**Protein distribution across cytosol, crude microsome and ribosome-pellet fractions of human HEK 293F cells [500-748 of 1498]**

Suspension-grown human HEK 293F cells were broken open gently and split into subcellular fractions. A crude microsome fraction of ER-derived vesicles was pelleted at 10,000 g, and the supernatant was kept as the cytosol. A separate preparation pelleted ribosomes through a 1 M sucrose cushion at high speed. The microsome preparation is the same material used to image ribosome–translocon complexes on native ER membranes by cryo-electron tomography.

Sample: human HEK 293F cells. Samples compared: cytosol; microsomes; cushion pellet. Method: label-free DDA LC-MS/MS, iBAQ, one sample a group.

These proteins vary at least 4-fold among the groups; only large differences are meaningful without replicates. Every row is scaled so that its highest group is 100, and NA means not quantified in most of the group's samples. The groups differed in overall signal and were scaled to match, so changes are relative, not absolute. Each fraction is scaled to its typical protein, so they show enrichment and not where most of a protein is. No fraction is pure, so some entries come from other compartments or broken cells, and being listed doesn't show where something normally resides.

PRKG1 (cGMP-dependent protein kinase 1): cytosol = <1, microsomes = 10, cushion pellet = 100; PRKDC (DNA-dependent protein kinase catalytic subunit): cytosol = 18, microsomes = 35, cushion pellet = 100; G3BP2 (Ras GTPase-activating protein-binding protein 2): cytosol = 17, microsomes = 18, cushion pellet = 100; LETM1 (Mitochondrial proton/calcium exchanger protein): cytosol = 1, microsomes = 100, cushion pellet = 4; B4DLN1 (Mitochondrial dicarboxylate carrier): cytosol = 5, microsomes = 100, cushion pellet = 2; PNP (Purine nucleoside phosphorylase): cytosol = 100, microsomes = 7, cushion pellet = 4; RAB18 (Ras-related protein Rab-18): cytosol = 8, microsomes = 100, cushion pellet = 2; MTPN (Myotrophin): cytosol = 100, microsomes = 18, cushion pellet = 11; CNOT3 (CCR4-NOT transcription complex subunit 3): cytosol = 3, microsomes = 3, cushion pellet = 100; NDUFS1 (NADH-ubiquinone oxidoreductase 75 kDa subunit, mitochondrial): cytosol = 3, microsomes = 100, cushion pellet = 4; GM2A (Ganglioside GM2 activator): cytosol = 3, microsomes = 100, cushion pellet = NA; HNRNPR (Heterogeneous nuclear ribonucleoprotein R): cytosol = 14, microsomes = 30, cushion pellet = 100; CBX3 (Chromobox protein homolog 3): cytosol = 32, microsomes = 100, cushion pellet = 5; GART (Trifunctional purine biosynthetic protein adenosine-3): cytosol = 100, microsomes = 10, cushion pellet = 4; DBN1 (Drebrin): cytosol = 21, microsomes = 100, cushion pellet = 4; EIF3J (Eukaryotic translation initiation factor 3 subunit J): cytosol = 30, microsomes = 17, cushion pellet = 100; CDK5RAP3 (CDK5 regulatory subunit-associated protein 3): cytosol = 1, microsomes = 100, cushion pellet = 3; CTPS1 (CTP synthase 1): cytosol = 100, microsomes = 7, cushion pellet = 3; SMC2 (Structural maintenance of chromosomes protein 2): cytosol = 30, microsomes = 4, cushion pellet = 100; UBA2 (SUMO-activating enzyme subunit 2): cytosol = 100, microsomes = 2, cushion pellet = 9; PGAM5 (Serine/threonine-protein phosphatase PGAM5, mitochondrial): cytosol = 1, microsomes = 100, cushion pellet = 4.
PDAP1 (28 kDa heat- and acid-stable phosphoprotein): cytosol = 14, microsomes = 54, cushion pellet = 100; PSMB2 (Proteasome subunit beta type-2): cytosol = 100, microsomes = 10, cushion pellet = 9; TIMM44 (Mitochondrial import inner membrane translocase subunit TIM44): cytosol = 2, microsomes = 100, cushion pellet = <1; KCTD12 (BTB/POZ domain-containing protein KCTD12): cytosol = 100, microsomes = 42, cushion pellet = 11; RNASEH2B (Ribonuclease H2 subunit B): cytosol = 7, microsomes = 15, cushion pellet = 100; ECI2 (Enoyl-CoA delta isomerase 2): cytosol = <1, microsomes = 100, cushion pellet = 16; NSDHL (Sterol-4-alpha-carboxylate 3-dehydrogenase, decarboxylating): cytosol = <1, microsomes = 100, cushion pellet = <1; LAMP2 (Lysosome-associated membrane glycoprotein 2): cytosol = 3, microsomes = 100, cushion pellet = <1; ABCF1 (ATP-binding cassette sub-family F member 1): cytosol = 22, microsomes = 16, cushion pellet = 100; LAMP1 (Lysosome-associated membrane glycoprotein 1): cytosol = 4, microsomes = 100, cushion pellet = 5; P4HA1 (Prolyl 4-hydroxylase subunit alpha-1): cytosol = 2, microsomes = 100, cushion pellet = 4; SDF2L1 (Stromal cell-derived factor 2-like protein 1): cytosol = 2, microsomes = 100, cushion pellet = 7; CBR1 (Carbonyl reductase [NADPH] 1): cytosol = 100, microsomes = 11, cushion pellet = 3; FKBP8 (Peptidyl-prolyl cis-trans isomerase FKBP8): cytosol = NA, microsomes = 100, cushion pellet = 2; ACAD9 (Complex I assembly factor ACAD9, mitochondrial): cytosol = 2, microsomes = 100, cushion pellet = 1; LAMTOR4 (Ragulator complex protein LAMTOR4): cytosol = 9, microsomes = 100, cushion pellet = NA; TUBB6 (Tubulin beta-6 chain): cytosol = 100, microsomes = 16, cushion pellet = <1; SMC4 (Structural maintenance of chromosomes protein 4): cytosol = 27, microsomes = 5, cushion pellet = 100; RALA (Ras-related protein Ral-A): cytosol = 2, microsomes = 100, cushion pellet = 3; USP5 (Ubiquitin carboxyl-terminal hydrolase 5): cytosol = 100, microsomes = 5, cushion pellet = 1; DHCR7 (7-dehydrocholesterol reductase): cytosol = NA, microsomes = 100, cushion pellet = 8.
MRPL14 (Large ribosomal subunit protein uL14m): cytosol = 6, microsomes = 100, cushion pellet = 4; TBCB (Tubulin-folding cofactor B): cytosol = 100, microsomes = 3, cushion pellet = 4; TMEM97 (Sigma intracellular receptor 2): cytosol = NA, microsomes = 100, cushion pellet = 11; DSTN (Destrin): cytosol = 100, microsomes = 38, cushion pellet = 13; GGH (Gamma-glutamyl hydrolase): cytosol = 2, microsomes = 100, cushion pellet = 3; RAC1/RAC3/RAC2 (Ras-related C3 botulinum toxin substrate 1): cytosol = 100, microsomes = 80, cushion pellet = 9; ANXA5 (Annexin A5): cytosol = 100, microsomes = 22, cushion pellet = 4; MRPS22 (Small ribosomal subunit protein mS22): cytosol = NA, microsomes = 100, cushion pellet = 2; ATIC (Bifunctional purine biosynthesis protein ATIC): cytosol = 100, microsomes = 9, cushion pellet = 5; PSMD4 (26S proteasome non-ATPase regulatory subunit 4): cytosol = 100, microsomes = 11, cushion pellet = 9; DPM1 (Dolichol-phosphate mannosyltransferase subunit 1): cytosol = NA, microsomes = 100, cushion pellet = 7; PSMC2 (26S proteasome regulatory subunit 7): cytosol = 100, microsomes = 6, cushion pellet = 12; CAND1 (Cullin-associated NEDD8-dissociated protein 1): cytosol = 100, microsomes = 13, cushion pellet = 5; AMOT (Angiomotin): cytosol = 15, microsomes = 100, cushion pellet = 4; PSMB1 (Proteasome subunit beta type-1): cytosol = 100, microsomes = 10, cushion pellet = 10; SEPTIN2 (Septin-2): cytosol = 19, microsomes = 100, cushion pellet = 56; RAB21 (Ras-related protein Rab-21): cytosol = 3, microsomes = 100, cushion pellet = 4; FDFT1 (Squalene synthase): cytosol = 2, microsomes = 100, cushion pellet = 3; SCPEP1 (Retinoid-inducible serine carboxypeptidase): cytosol = NA, microsomes = 100, cushion pellet = 3; NPC2 (NPC intracellular cholesterol transporter 2): cytosol = 5, microsomes = 100, cushion pellet = 4; SACM1L (Phosphatidylinositol-3-phosphatase SAC1): cytosol = 1, microsomes = 100, cushion pellet = <1.
CNP (2',3'-cyclic-nucleotide 3'-phosphodiesterase): cytosol = 1, microsomes = 100, cushion pellet = NA; ELOB (Elongin-B): cytosol = 100, microsomes = 23, cushion pellet = 9; AGPS (Alkyldihydroxyacetonephosphate synthase, peroxisomal): cytosol = 3, microsomes = 100, cushion pellet = 25; MTHFD2 (Bifunctional methylenetetrahydrofolate dehydrogenase/cyclohydrolase, mitochondrial): cytosol = <1, microsomes = 100, cushion pellet = 2; HEXB (Beta-hexosaminidase subunit beta): cytosol = 1, microsomes = 100, cushion pellet = 2; DHFR (Dihydrofolate reductase): cytosol = 100, microsomes = 14, cushion pellet = 3; PSMC3 (26S proteasome regulatory subunit 6A): cytosol = 100, microsomes = 10, cushion pellet = 4; PSMB5 (Proteasome subunit beta type-5): cytosol = 100, microsomes = 10, cushion pellet = 9; U2SURP (U2 snRNP-associated SURP motif-containing protein): cytosol = <1, microsomes = 2, cushion pellet = 100; UMPS (Uridine 5'-monophosphate synthase): cytosol = 100, microsomes = 3, cushion pellet = 17; DYNLRB1 (Dynein light chain roadblock-type 1): cytosol = 100, microsomes = 14, cushion pellet = 9; MRPL13 (Large ribosomal subunit protein uL13m): cytosol = NA, microsomes = 100, cushion pellet = 5; FAM3C (Protein FAM3C): cytosol = 11, microsomes = 100, cushion pellet = NA; HIGD1A (HIG1 domain family member 1A, mitochondrial): cytosol = NA, microsomes = 100, cushion pellet = 3; RPS17 (Small ribosomal subunit protein eS17): cytosol = 13, microsomes = 40, cushion pellet = 100; NSUN2 (RNA cytosine C(5)-methyltransferase NSUN2): cytosol = 38, microsomes = 22, cushion pellet = 100; RAB14 (Ras-related protein Rab-14): cytosol = 25, microsomes = 100, cushion pellet = NA; ANP32B (Acidic leucine-rich nuclear phosphoprotein 32 family member B): cytosol = 100, microsomes = 11, cushion pellet = 48; RBM4/RBM4B (RNA-binding protein 4): cytosol = 12, microsomes = 18, cushion pellet = 100; PSMD1 (26S proteasome non-ATPase regulatory subunit 1): cytosol = 100, microsomes = 4, cushion pellet = 27; HEXA (Beta-hexosaminidase subunit alpha): cytosol = <1, microsomes = 100, cushion pellet = 3.
NCLN (BOS complex subunit NCLN): cytosol = 3, microsomes = 100, cushion pellet = 3; ERO1A (ERO1-like protein alpha): cytosol = 3, microsomes = 100, cushion pellet = 7; PPA2 (Inorganic pyrophosphatase 2, mitochondrial): cytosol = 4, microsomes = 100, cushion pellet = 22; DNAJC2 (DnaJ homolog subfamily C member 2): cytosol = 3, microsomes = 4, cushion pellet = 100; DAZAP1 (DAZ-associated protein 1): cytosol = 10, microsomes = 19, cushion pellet = 100; CLIP1 (CAP-Gly domain-containing linker protein 1): cytosol = <1, microsomes = 100, cushion pellet = NA; CAP1 (Adenylyl cyclase-associated protein 1): cytosol = 100, microsomes = 8, cushion pellet = 4; CDC42 (Cell division control protein 42 homolog): cytosol = 96, microsomes = 100, cushion pellet = 11; MAP1LC3B/MAP1LC3B2/MAP1LC3A (Microtubule-associated protein 1 light chain 3 beta): cytosol = 23, microsomes = 33, cushion pellet = 100; MCM7 (DNA replication licensing factor MCM7): cytosol = 100, microsomes = 12, cushion pellet = 1; PCMT1 (Protein-L-isoaspartate(D-aspartate) O-methyltransferase): cytosol = 100, microsomes = 56, cushion pellet = 5; CNPY2 (Protein canopy homolog 2): cytosol = 2, microsomes = 100, cushion pellet = 15; APOO (MICOS complex subunit MIC26): cytosol = 5, microsomes = 100, cushion pellet = NA; PRRC2C (Protein PRRC2C): cytosol = 10, microsomes = 5, cushion pellet = 100; PSMD7 (26S proteasome non-ATPase regulatory subunit 7): cytosol = 100, microsomes = 7, cushion pellet = 20; PRXL2A (Peroxiredoxin-like 2A): cytosol = 2, microsomes = 100, cushion pellet = 6; FUNDC2 (FUN14 domain-containing protein 2): cytosol = 3, microsomes = 100, cushion pellet = NA; RAB1B (Ras-related protein Rab-1B): cytosol = 12, microsomes = 100, cushion pellet = 5; ABHD10 (Palmitoyl-protein thioesterase ABHD10, mitochondrial): cytosol = NA, microsomes = 100, cushion pellet = 5; NDUFV2 (NADH dehydrogenase [ubiquinone] flavoprotein 2, mitochondrial): cytosol = NA, microsomes = 100, cushion pellet = <1; LTA4H (Leukotriene A-4 hydrolase): cytosol = 100, microsomes = 2, cushion pellet = 3.
MCM6 (DNA replication licensing factor MCM6): cytosol = 100, microsomes = 7, cushion pellet = 1; COPB2 (Coatomer subunit beta'): cytosol = 43, microsomes = 100, cushion pellet = 4; CPOX (Oxygen-dependent coproporphyrinogen-III oxidase, mitochondrial): cytosol = 3, microsomes = 100, cushion pellet = 2; PPIF (Peptidyl-prolyl cis-trans isomerase F, mitochondrial): cytosol = 2, microsomes = 100, cushion pellet = NA; SLC25A24 (Mitochondrial adenyl nucleotide antiporter SLC25A24): cytosol = NA, microsomes = 100, cushion pellet = 1; SRP54 (Signal recognition particle subunit SRP54): cytosol = 16, microsomes = 100, cushion pellet = 5; ANP32E (Acidic leucine-rich nuclear phosphoprotein 32 family member E): cytosol = 100, microsomes = 4, cushion pellet = 17; MRPL1 (Large ribosomal subunit protein uL1m): cytosol = NA, microsomes = 100, cushion pellet = 2; NDUFA9 (NADH dehydrogenase [ubiquinone] 1 alpha subcomplex subunit 9, mitochondrial): cytosol = NA, microsomes = 100, cushion pellet = <1; HK1 (Hexokinase-1): cytosol = 5, microsomes = 100, cushion pellet = NA; CKAP5 (Cytoskeleton-associated protein 5): cytosol = 17, microsomes = 16, cushion pellet = 100; SMC1A (Structural maintenance of chromosomes protein 1A): cytosol = 6, microsomes = 44, cushion pellet = 100; MAPRE1 (Microtubule-associated protein RP/EB family member 1): cytosol = 100, microsomes = 38, cushion pellet = 17; CDC37 (Hsp90 co-chaperone Cdc37): cytosol = 100, microsomes = 28, cushion pellet = 5; BLVRA (Biliverdin reductase A): cytosol = 100, microsomes = 5, cushion pellet = 3; SEPTIN7 (Septin-7): cytosol = 19, microsomes = 100, cushion pellet = 67; ADH5 (Alcohol dehydrogenase class-3): cytosol = 100, microsomes = 6, cushion pellet = 10; MLEC (Malectin): cytosol = NA, microsomes = 100, cushion pellet = 4; COPA (Coatomer subunit alpha): cytosol = 28, microsomes = 100, cushion pellet = 1; TMEM33 (Transmembrane protein 33): cytosol = NA, microsomes = 100, cushion pellet = 6; MRPL48 (Large ribosomal subunit protein mL48): cytosol = 7, microsomes = 100, cushion pellet = NA.
PMPCA (Mitochondrial-processing peptidase subunit alpha): cytosol = NA, microsomes = 100, cushion pellet = 1; UBE2V1 (Ubiquitin-conjugating enzyme E2 variant 1): cytosol = 100, microsomes = 19, cushion pellet = 23; PLOD1 (Procollagen-lysine,2-oxoglutarate 5-dioxygenase 1): cytosol = <1, microsomes = 100, cushion pellet = 7; MCM2 (DNA replication licensing factor MCM2): cytosol = 100, microsomes = 9, cushion pellet = 2; SMC3 (Structural maintenance of chromosomes protein 3): cytosol = 2, microsomes = 10, cushion pellet = 100; STMN1 (Stathmin): cytosol = 100, microsomes = 24, cushion pellet = NA; ESYT1 (Extended synaptotagmin-1): cytosol = 1, microsomes = 100, cushion pellet = 4; SMAP (Small acidic protein): cytosol = 100, microsomes = 14, cushion pellet = NA; TFG (Protein TFG): cytosol = 100, microsomes = 7, cushion pellet = NA; EIF4G2 (Eukaryotic translation initiation factor 4 gamma 2): cytosol = 21, microsomes = 9, cushion pellet = 100; DDB1 (DNA damage-binding protein 1): cytosol = 100, microsomes = 13, cushion pellet = 10; LRRC47 (Leucine-rich repeat-containing protein 47): cytosol = 33, microsomes = 13, cushion pellet = 100; COMT (Catechol O-methyltransferase): cytosol = 3, microsomes = 100, cushion pellet = 3; COPB1 (Coatomer subunit beta): cytosol = 35, microsomes = 100, cushion pellet = 2; NUTF2 (Nuclear transport factor 2): cytosol = 100, microsomes = 15, cushion pellet = NA; UBE2K (Ubiquitin-conjugating enzyme E2 K): cytosol = 100, microsomes = 8, cushion pellet = NA; SEPTIN9 (Septin-9): cytosol = 14, microsomes = 100, cushion pellet = 47; RPA1 (Replication protein A 70 kDa DNA-binding subunit): cytosol = 100, microsomes = 21, cushion pellet = 6; MAP1B (Microtubule-associated protein 1B): cytosol = 20, microsomes = 8, cushion pellet = 100; GALNT2 (Polypeptide N-acetylgalactosaminyltransferase 2): cytosol = NA, microsomes = 100, cushion pellet = 2; YWHAB (14-3-3 protein beta/alpha): cytosol = 100, microsomes = 68, cushion pellet = 10.
FLNA (Filamin-A): cytosol = 34, microsomes = 100, cushion pellet = <1; PCYOX1 (Prenylcysteine oxidase 1): cytosol = 5, microsomes = 100, cushion pellet = 9; NAXE (NAD(P)H-hydrate epimerase): cytosol = 98, microsomes = 100, cushion pellet = 7; BCAT2 (Branched-chain-amino-acid aminotransferase, mitochondrial): cytosol = 3, microsomes = 100, cushion pellet = NA; TXLNG (Gamma-taxilin): cytosol = 8, microsomes = 7, cushion pellet = 100; CALD1 (Caldesmon): cytosol = 3, microsomes = 100, cushion pellet = NA; PYCR1 (Pyrroline-5-carboxylate reductase 1, mitochondrial): cytosol = NA, microsomes = 100, cushion pellet = 1; HSPA14 (Heat shock 70 kDa protein 14): cytosol = 9, microsomes = 6, cushion pellet = 100; ALDH1B1 (Aldehyde dehydrogenase X, mitochondrial): cytosol = 1, microsomes = 100, cushion pellet = 3; MRPL50 (Large ribosomal subunit protein mL50): cytosol = NA, microsomes = 100, cushion pellet = 3; LARP4 (La-related protein 4): cytosol = 5, microsomes = 16, cushion pellet = 100; HSDL2 (Hydroxysteroid dehydrogenase-like protein 2): cytosol = 2, microsomes = 100, cushion pellet = 5; DCXR (L-xylulose reductase): cytosol = 30, microsomes = 100, cushion pellet = 2; CD47 (Leukocyte surface antigen CD47): cytosol = 2, microsomes = 100, cushion pellet = 5; MCM5 (DNA replication licensing factor MCM5): cytosol = 100, microsomes = 9, cushion pellet = 2; MRPL39 (Large ribosomal subunit protein mL39): cytosol = 2, microsomes = 100, cushion pellet = 8; HNRNPA0 (Heterogeneous nuclear ribonucleoprotein A0): cytosol = 11, microsomes = 26, cushion pellet = 100; GDI1 (Rab GDP dissociation inhibitor alpha): cytosol = 100, microsomes = 3, cushion pellet = 3; CLIC4 (Chloride intracellular channel protein 4): cytosol = 64, microsomes = 100, cushion pellet = 2; PSAT1 (Phosphoserine aminotransferase): cytosol = 100, microsomes = 4, cushion pellet = 3; P4HA2 (Prolyl 4-hydroxylase subunit alpha-2): cytosol = <1, microsomes = 100, cushion pellet = 3.
SRP68 (Signal recognition particle subunit SRP68): cytosol = 10, microsomes = 100, cushion pellet = 11; UGGT1 (UDP-glucose:glycoprotein glucosyltransferase 1): cytosol = 1, microsomes = 100, cushion pellet = 1; LARP4B (La-related protein 4B): cytosol = 3, microsomes = 4, cushion pellet = 100; DIMT1 (Dimethyladenosine transferase): cytosol = 1, microsomes = 1, cushion pellet = 100; P3H1 (Prolyl 3-hydroxylase 1): cytosol = 3, microsomes = 100, cushion pellet = 2; DDX21 (Nucleolar RNA helicase 2): cytosol = 5, microsomes = 6, cushion pellet = 100; SNRNP70 (U1 small nuclear ribonucleoprotein 70 kDa): cytosol = 12, microsomes = 58, cushion pellet = 100; GSTK1 (Glutathione S-transferase kappa 1): cytosol = NA, microsomes = 100, cushion pellet = 18; TUBG1/TUBG2 (Tubulin gamma-1 chain): cytosol = 10, microsomes = 3, cushion pellet = 100; PSMC1 (26S proteasome regulatory subunit 4): cytosol = 100, microsomes = 6, cushion pellet = 6; RHEB (GTP-binding protein Rheb): cytosol = 100, microsomes = 84, cushion pellet = 13; PPP2CA/PPP2CB (Serine/threonine-protein phosphatase 2A catalytic subunit alpha isoform): cytosol = 100, microsomes = 19, cushion pellet = 9; SLC16A1 (Monocarboxylate transporter 1): cytosol = 4, microsomes = 100, cushion pellet = 7; STX7 (Syntaxin-7): cytosol = 2, microsomes = 100, cushion pellet = NA; CKMT1A (Creatine kinase U-type, mitochondrial): cytosol = NA, microsomes = 100, cushion pellet = 14; NSF (Vesicle-fusing ATPase): cytosol = 27, microsomes = 100, cushion pellet = 1; FABP5 (Fatty acid-binding protein 5): cytosol = 100, microsomes = 13, cushion pellet = 25; ACAA1 (3-ketoacyl-CoA thiolase, peroxisomal): cytosol = NA, microsomes = 100, cushion pellet = 16; FTL (Ferritin light chain): cytosol = 16, microsomes = 36, cushion pellet = 100; VAT1 (Synaptic vesicle membrane protein VAT-1 homolog): cytosol = 45, microsomes = 100, cushion pellet = 8; CSTB (Cystatin-B): cytosol = 100, microsomes = 12, cushion pellet = 10.
GNPDA1 (Glucosamine-6-phosphate deaminase 1): cytosol = 100, microsomes = 3, cushion pellet = 6; COPE (Coatomer subunit epsilon): cytosol = 15, microsomes = 100, cushion pellet = 4; GNAI3 (Guanine nucleotide-binding protein G(i) subunit alpha-3): cytosol = 4, microsomes = 100, cushion pellet = NA; VCL (Vinculin): cytosol = 100, microsomes = 10, cushion pellet = 4; MCM4 (DNA replication licensing factor MCM4): cytosol = 100, microsomes = 13, cushion pellet = 2; EMC4 (ER membrane protein complex subunit 4): cytosol = NA, microsomes = 100, cushion pellet = 2; FAM120A (Constitutive coactivator of PPAR-gamma-like protein 1): cytosol = 6, microsomes = 12, cushion pellet = 100; RAB13 (Ras-related protein Rab-13): cytosol = 5, microsomes = 100, cushion pellet = NA; HSPH1 (Heat shock protein 105 kDa): cytosol = 100, microsomes = 8, cushion pellet = 7; MAGT1 (Dolichyl-diphosphooligosaccharide--protein glycosyltransferase subunit MAGT1): cytosol = 4, microsomes = 100, cushion pellet = 5; LARP1 (La-related protein 1): cytosol = 19, microsomes = 11, cushion pellet = 100; ISOC1 (Isochorismatase domain-containing protein 1): cytosol = 100, microsomes = 27, cushion pellet = 6; PLOD2 (Procollagen-lysine,2-oxoglutarate 5-dioxygenase 2): cytosol = <1, microsomes = 100, cushion pellet = 2; PGRMC2 (Membrane-associated progesterone receptor component 2): cytosol = NA, microsomes = 100, cushion pellet = 7; MYL12A/MYL12B/MYL9 (Myosin regulatory light chain 12A): cytosol = 100, microsomes = 85, cushion pellet = 4; KHDRBS1 (KH domain-containing, RNA-binding, signal transduction-associated protein 1): cytosol = 17, microsomes = 76, cushion pellet = 100; SNX3 (Sorting nexin-3): cytosol = 53, microsomes = 100, cushion pellet = 8; VPS35 (Vacuolar protein sorting-associated protein 35): cytosol = 38, microsomes = 100, cushion pellet = 1; MRPL45 (Large ribosomal subunit protein mL45): cytosol = 6, microsomes = 100, cushion pellet = NA; PHPT1 (14 kDa phosphohistidine phosphatase): cytosol = 100, microsomes = 14, cushion pellet = 7; GLRX3 (Glutaredoxin-3): cytosol = 100, microsomes = 11, cushion pellet = NA.
TSPAN6 (Tetraspanin-6): cytosol = 4, microsomes = 100, cushion pellet = NA; UFL1 (E3 UFM1-protein ligase 1): cytosol = 4, microsomes = 100, cushion pellet = 2; LAMTOR1 (Ragulator complex protein LAMTOR1): cytosol = 6, microsomes = 100, cushion pellet = 15; MTDH (Protein LYRIC): cytosol = 2, microsomes = 100, cushion pellet = 4; CDC5L (Cell division cycle 5-like protein): cytosol = 7, microsomes = 13, cushion pellet = 100; BRI3BP (BRI3-binding protein): cytosol = 9, microsomes = 100, cushion pellet = 14; KIF5B (Kinesin-1 heavy chain): cytosol = 100, microsomes = 8, cushion pellet = 1; TXLNA (Alpha-taxilin): cytosol = 2, microsomes = 21, cushion pellet = 100; HMOX2 (Heme oxygenase 2): cytosol = 6, microsomes = 100, cushion pellet = 7; PSMC4 (26S proteasome regulatory subunit 6B): cytosol = 100, microsomes = 7, cushion pellet = 5; PSME3 (Proteasome activator complex subunit 3): cytosol = 100, microsomes = 14, cushion pellet = 5; NT5DC2 (5'-nucleotidase domain-containing protein 2): cytosol = NA, microsomes = 100, cushion pellet = <1; PYM1 (Partner of Y14 and mago): cytosol = 12, microsomes = 5, cushion pellet = 100; SRPRA (Signal recognition particle receptor subunit alpha): cytosol = 7, microsomes = 100, cushion pellet = 3; FH (Fumarate hydratase, mitochondrial): cytosol = 8, microsomes = 100, cushion pellet = 1; RDX (Radixin): cytosol = 19, microsomes = 100, cushion pellet = 2; NDUFA10 (NADH dehydrogenase [ubiquinone] 1 alpha subcomplex subunit 10, mitochondrial): cytosol = NA, microsomes = 100, cushion pellet = <1; FSCN1 (Fascin): cytosol = 100, microsomes = 41, cushion pellet = 16; SRP72 (Signal recognition particle subunit SRP72): cytosol = 14, microsomes = 100, cushion pellet = 9; NDUFS2 (NADH dehydrogenase [ubiquinone] iron-sulfur protein 2, mitochondrial): cytosol = NA, microsomes = 100, cushion pellet = 3; ADRM1 (Proteasomal ubiquitin receptor ADRM1): cytosol = 100, microsomes = 8, cushion pellet = 12.
ABCD3 (ATP-binding cassette sub-family D member 3): cytosol = 2, microsomes = 100, cushion pellet = 41; CLPTM1 (Putative lipid scramblase CLPTM1): cytosol = NA, microsomes = 100, cushion pellet = 3; NDUFV1 (NADH dehydrogenase [ubiquinone] flavoprotein 1, mitochondrial): cytosol = <1, microsomes = 100, cushion pellet = 3; MTHFD1L (Monofunctional C1-tetrahydrofolate synthase, mitochondrial): cytosol = <1, microsomes = 100, cushion pellet = 1; PPM1G (Protein phosphatase 1G): cytosol = 100, microsomes = 3, cushion pellet = 2; SPTAN1 (Spectrin alpha chain, non-erythrocytic 1): cytosol = 15, microsomes = 100, cushion pellet = <1; PSMD2 (26S proteasome non-ATPase regulatory subunit 2): cytosol = 100, microsomes = 8, cushion pellet = 10; PDCD6IP (Programmed cell death 6-interacting protein): cytosol = 100, microsomes = 21, cushion pellet = 3; MMUT (Methylmalonyl-CoA mutase, mitochondrial): cytosol = 3, microsomes = 100, cushion pellet = 1; EMC8 (ER membrane protein complex subunit 8): cytosol = NA, microsomes = 100, cushion pellet = 11; IRS4 (Insulin receptor substrate 4): cytosol = 29, microsomes = 100, cushion pellet = 17; ARG2 (Arginase-2, mitochondrial): cytosol = NA, microsomes = 100, cushion pellet = 2; RBMS1 (RNA-binding motif, single-stranded-interacting protein 1): cytosol = 12, microsomes = 12, cushion pellet = 100; PLD3 (5'-3' exonuclease PLD3): cytosol = NA, microsomes = 100, cushion pellet = 4; MACROH2A1 (Core histone macro-H2A.1): cytosol = 10, microsomes = 100, cushion pellet = 8; CNN3 (Calponin-3): cytosol = 100, microsomes = 73, cushion pellet = 16; SPCS2 (Signal peptidase complex subunit 2): cytosol = NA, microsomes = 100, cushion pellet = 4; TMED5 (Transmembrane emp24 domain-containing protein 5): cytosol = 6, microsomes = 100, cushion pellet = 11.